Spent culture medium of human BT-474 breast cancer cells across a rotenone dose series

Medium was collected after BT-474 breast cancer cells had been cultured for 24 hours in RPMI-1640 with dialyzed serum, containing rotenone at 0.05 to 40 µM or DMSO vehicle. Rotenone inhibits mitochondrial Complex I, so cells depend more on glycolysis for ATP. What the medium holds reflects both what the cells consumed from it and what they released into it.

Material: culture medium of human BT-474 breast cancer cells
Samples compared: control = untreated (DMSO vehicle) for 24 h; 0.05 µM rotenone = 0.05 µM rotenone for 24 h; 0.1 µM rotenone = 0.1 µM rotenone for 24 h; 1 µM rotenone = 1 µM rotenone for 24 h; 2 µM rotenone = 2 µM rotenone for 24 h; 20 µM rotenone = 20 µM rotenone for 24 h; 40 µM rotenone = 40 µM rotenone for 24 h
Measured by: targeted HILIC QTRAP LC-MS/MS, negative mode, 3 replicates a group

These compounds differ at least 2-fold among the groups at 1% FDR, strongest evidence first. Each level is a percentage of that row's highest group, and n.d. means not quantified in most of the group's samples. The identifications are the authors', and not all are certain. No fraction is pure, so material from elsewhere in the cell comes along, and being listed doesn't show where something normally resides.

molecule,control,0.05 µM rotenone,0.1 µM rotenone,1 µM rotenone,2 µM rotenone,20 µM rotenone,40 µM rotenone
4-Aminobenzoic acid,5,14,14,42,47,50,100
Lactic acid,28,99,100,96,94,98,69
Taurine,35,73,83,84,94,100,100
Malic acid,38,55,63,100,87,97,63
Glucose,100,46,47,49,52,58,74
Pyruvic acid,97,100,96,77,72,75,42
Fumaric acid,39,54,81,92,94,100,72
Butyric acid,98,100,92,80,76,77,50
Acetic acid,35,87,94,100,74,92,59

Glucose remaining in the medium falls to about half of the control level at rotenone doses up to 20 µM, while lactate rises more than three-fold, consistent with a switch to glycolysis; both changes are smaller at 40 µM. Pyruvate and butyrate drop mainly at the highest dose. Because this is spent medium, the levels combine uptake and secretion by the cells with the medium's own composition.